Lipid species across subcellular fractions of RAW 264.7 mouse macrophages, resting and Kdo2-lipid A-activated

RAW 264.7 mouse macrophage-like cells were treated with vehicle or 100 ng/ml Kdo2-lipid A (KLA) for 24 h. Cytosol, endoplasmic reticulum, dense microsomes, mitochondria, nuclei and plasma membrane were then isolated by subcellular fractionation. KLA is a chemically defined substructure of bacterial lipopolysaccharide that specifically activates Toll-like receptor 4, triggering an inflammatory response. Membrane lipid species were quantified relative to the protein content of each fraction.

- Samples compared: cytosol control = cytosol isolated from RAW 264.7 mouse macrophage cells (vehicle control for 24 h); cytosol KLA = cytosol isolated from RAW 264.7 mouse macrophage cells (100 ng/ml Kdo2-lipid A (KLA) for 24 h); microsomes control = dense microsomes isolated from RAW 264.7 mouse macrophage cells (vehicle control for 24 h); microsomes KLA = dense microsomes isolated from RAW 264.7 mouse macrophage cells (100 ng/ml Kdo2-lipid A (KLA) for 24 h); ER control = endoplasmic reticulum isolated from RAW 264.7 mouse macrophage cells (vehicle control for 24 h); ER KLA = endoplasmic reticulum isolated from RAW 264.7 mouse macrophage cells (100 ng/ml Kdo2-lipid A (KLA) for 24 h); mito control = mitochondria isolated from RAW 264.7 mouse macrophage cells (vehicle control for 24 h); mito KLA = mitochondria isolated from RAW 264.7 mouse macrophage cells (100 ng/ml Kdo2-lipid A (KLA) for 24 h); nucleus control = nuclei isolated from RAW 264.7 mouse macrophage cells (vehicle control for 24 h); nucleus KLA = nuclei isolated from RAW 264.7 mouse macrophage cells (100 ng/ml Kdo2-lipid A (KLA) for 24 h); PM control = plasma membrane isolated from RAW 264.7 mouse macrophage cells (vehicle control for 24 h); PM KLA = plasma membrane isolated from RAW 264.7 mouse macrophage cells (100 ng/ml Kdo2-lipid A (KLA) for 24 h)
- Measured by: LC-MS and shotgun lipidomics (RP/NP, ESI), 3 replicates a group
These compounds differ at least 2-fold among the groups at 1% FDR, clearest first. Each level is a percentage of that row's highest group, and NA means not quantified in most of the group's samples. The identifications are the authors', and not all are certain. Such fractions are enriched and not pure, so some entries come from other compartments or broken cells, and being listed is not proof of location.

Metabolite,cytosol control,cytosol KLA,microsomes control,microsomes KLA,ER control,ER KLA,mito control,mito KLA,nucleus control,nucleus KLA,PM control,PM KLA
Coenzyme Q9,<1,<1,1,<1,21,11,100,100,12,6,3,2
Coenzyme Q10,<1,<1,1,<1,24,13,86,100,12,8,3,2
Cholesterol,<1,<1,7,7,58,52,12,14,6,8,95,100
Desmosterol,<1,<1,5,12,45,59,8,14,5,11,71,100
PE O-38:2,1,1,14,14,72,72,16,22,8,9,78,100
PE O-38:1,<1,4,9,14,33,69,16,43,9,19,62,100
PE O-36:1,<1,4,11,19,42,72,7,23,6,14,56,100
PS 36:2,2,1,13,9,54,37,12,16,6,5,100,77
PS 40:5,1,2,10,7,52,31,12,17,6,6,100,70
PS 36:1,2,2,12,9,46,41,11,16,5,6,100,95
PG 36:1,2,2,12,10,52,80,50,100,17,30,92,68
PE 34:1,2,4,16,20,67,78,38,55,10,14,65,100
PS 40:6,2,2,10,7,52,32,13,18,6,6,100,66
PS 34:1,2,2,13,11,52,38,11,18,5,6,88,100
PS 38:3,2,2,9,7,52,29,13,20,6,7,100,65
PS 38:4,2,2,10,8,44,35,16,20,7,7,100,71
"24,25-Epoxycholesterol",<1,1,11,14,63,63,39,39,17,24,100,80
PG 38:2,2,2,15,15,48,55,47,89,19,19,100,63
PG 38:3,2,2,13,10,46,38,44,51,18,14,100,44
PE 36:1,2,4,16,25,57,73,38,52,11,13,65,100
PE 36:0,3,4,18,18,61,64,41,64,12,16,77,100
SM 18:1;O2/16:0,1,1,6,5,47,40,10,12,4,5,98,100
Dolichol-19,1,1,30,23,100,95,66,66,33,66,38,30
Dolichol-18,1,2,28,26,100,82,65,64,35,83,34,27
Dolichol-20,1,1,24,26,100,100,71,71,31,63,30,26
Cer 18:1;O2/16:0,2,4,9,14,47,74,18,52,25,45,65,100
PG 40:5,2,2,15,12,51,48,43,66,18,17,100,47
PA 36:1,2,4,15,20,42,71,14,31,7,10,67,100
PI 38:3,3,2,24,10,89,33,42,22,9,8,100,42
PC O-36:5 or PC P-36:4,3,5,14,17,40,50,34,50,12,22,58,100
PE P-36:1 or PE O-36:2,3,5,19,28,74,74,10,15,7,10,69,100
PE P-38:4 or PE O-38:5,3,4,25,21,100,68,25,29,11,11,100,91
PG 38:4,2,3,14,16,47,61,44,78,17,22,100,75
PE 38:0,3,4,21,20,79,68,36,45,13,14,98,100
PC 38:1,2,3,12,14,38,42,16,22,10,11,100,95
PE 38:3,4,4,24,24,71,71,71,84,18,17,100,95
PC 32:0,3,4,15,13,44,46,21,25,9,14,79,100
PI 38:4,3,2,26,12,81,38,47,26,11,8,100,44
PG 40:4,2,3,16,14,55,61,45,85,18,18,100,67
PE 40:5,3,5,20,29,56,70,63,100,17,20,67,93
PG 40:6,2,2,12,11,42,36,37,63,14,15,100,52
PE 38:2,4,5,27,27,64,86,64,77,20,19,100,82
PE 38:5,4,5,30,25,86,64,64,66,17,13,100,89
PE 34:2,4,5,27,31,96,98,36,47,14,13,76,100
PE P-36:3 or PE O-36:4,5,5,24,31,91,73,17,24,11,13,89,100
PE 38:4,5,5,29,28,87,76,68,75,19,16,97,100
HexCer 18:1;O2/16:0,2,2,10,8,44,62,17,29,6,8,100,94
PG 36:2,4,3,22,23,55,62,46,56,17,20,100,85
PE 36:3,4,6,28,33,94,100,45,52,14,13,88,97
PE 38:1,4,5,20,20,85,65,46,55,14,14,100,87
PE P-36:4 or PE O-36:5,5,6,25,28,100,59,18,21,10,10,93,90
PE P-36:2 or PE O-36:3,5,6,27,29,100,73,16,19,10,11,87,94
PI 36:2,3,3,27,15,100,92,46,67,10,18,100,96
PE 40:4,3,7,20,28,56,75,69,100,16,24,75,88
PC 38:5,4,5,19,16,55,53,39,42,17,24,95,100
HexCer 18:0;O2/16:0,3,2,9,13,56,76,22,29,8,10,100,80
PA 34:1,3,6,21,27,49,89,24,57,11,14,85,100
PE 36:4,4,5,22,29,89,74,21,26,13,13,83,100
SM 18:1;O2/18:0,2,2,8,5,51,31,12,11,6,4,100,90
PG 36:3,5,4,25,23,54,57,50,54,16,18,100,79
Cer 18:1;O2/24:0,3,5,9,11,27,50,13,34,16,39,49,100
PG 40:7,3,3,16,11,50,33,50,55,16,14,100,45
SM 18:0;O2/16:0,5,6,13,11,62,40,13,16,8,10,100,57
PE 36:2,6,7,30,34,100,79,34,38,14,13,86,86
Cer 18:1;O2/24:1,5,4,18,17,51,75,24,55,28,49,74,100
Cer 18:1;O2/22:0,2,6,9,14,37,69,17,42,26,53,84,100
PC 38:6,5,7,28,27,52,71,36,34,15,22,100,79
SM 18:0;O2/24:1,2,2,7,4,81,26,8,14,3,4,100,35
7-Ketocholesterol,1,10,17,16,69,88,32,52,20,26,100,94
PG 34:2,5,5,22,32,53,53,39,49,12,17,100,84
PG 34:0,2,5,16,17,30,35,29,78,7,24,54,100
PE P-38:2 or PE O-38:3,8,9,26,26,73,70,26,35,10,20,98,100
PC 28:0,3,6,10,19,51,39,23,45,8,21,53,100
PG 34:1,5,5,19,39,42,49,35,63,9,23,68,100
PC 32:1,7,11,38,47,82,100,41,43,14,26,94,97
PC 36:3,9,8,45,34,100,64,55,35,15,18,91,61
PC 34:1,7,10,37,38,74,80,34,34,11,24,99,100
PC 42:1,8,6,44,31,75,72,97,82,36,34,82,100
PI 36:1,3,6,17,12,46,58,24,46,5,12,77,100
Cer 18:0;O2/16:0,6,8,10,15,42,76,16,52,16,31,76,100
PC 34:0,4,5,22,29,22,58,52,45,18,35,94,100
PC 36:2,9,8,52,38,94,75,49,39,18,17,100,60
HexCer 18:1;O2/18:0,1,5,11,8,52,68,25,30,12,11,98,100
SM 18:1;O2/20:0,2,3,9,7,71,32,15,9,10,6,91,100
PC 32:2,9,12,47,46,100,94,61,49,22,27,100,91
PC 38:0,9,9,52,38,75,81,92,63,27,35,100,67
PC 34:2,10,12,53,47,100,90,50,40,16,22,100,70
SM 18:1;O2/22:0,1,2,7,5,44,30,10,11,4,5,70,100
SM 18:1;O2/26:0,7,2,25,23,67,41,28,16,12,18,85,100
PE O-32:0,14,16,32,32,45,60,35,48,22,35,92,100
PS 36:0,14,15,25,27,8,4,38,44,17,29,100,17
PI 36:4,12,12,32,28,79,56,44,56,11,29,100,85
PA 36:2,11,14,33,34,52,80,31,27,19,27,83,100
PA 32:0,2,3,8,11,27,38,14,52,11,12,100,57
SM 18:1;O2/26:1,2,3,12,7,36,23,13,16,3,5,87,100
Cer 18:0;O2/18:0,15,6,24,50,62,97,28,75,15,88,100,89
PS 42:3,15,20,30,42,52,61,32,39,16,24,87,100
PC P-36:1 or PC O-36:2,8,10,55,43,100,100,60,50,16,22,100,95
Cer 18:0;O2/24:0,17,8,19,26,53,87,37,63,31,77,70,100
Cer 18:1;O2/18:0,9,15,31,48,39,100,27,71,35,74,77,87
PA 34:2,11,9,24,32,71,69,48,40,23,27,100,75
Cer 18:1;O2/26:0,12,10,55,62,43,51,35,43,27,30,65,100
PS 42:4,22,24,37,44,58,52,64,72,23,44,88,100
Cer 18:1;O2/20:0,16,32,59,44,78,71,39,61,22,36,89,100
6alpha-Hydroxycholestanol,12,10,73,65,96,73,46,85,29,30,100,92
PI 40:6,16,19,32,26,100,64,32,38,17,60,68,60
Cer 18:0;O2/24:1,14,15,19,39,42,60,49,74,35,70,81,100
Cer 18:0;O2/26:1,16,29,37,46,54,38,14,98,12,11,83,100
PI 36:5,31,37,60,80,54,66,66,63,34,63,100,89

Each compartment's characteristic lipids peak where expected: coenzymes Q9 and Q10 in mitochondria, dolichols in the endoplasmic reticulum, and cholesterol, phosphatidylserines and sphingomyelin in the plasma membrane. The cholesterol precursor desmosterol is higher after KLA in every membrane fraction. Fractions are enriched rather than pure, and because amounts are expressed per mg protein, the membrane-poor cytosol shows low values throughout.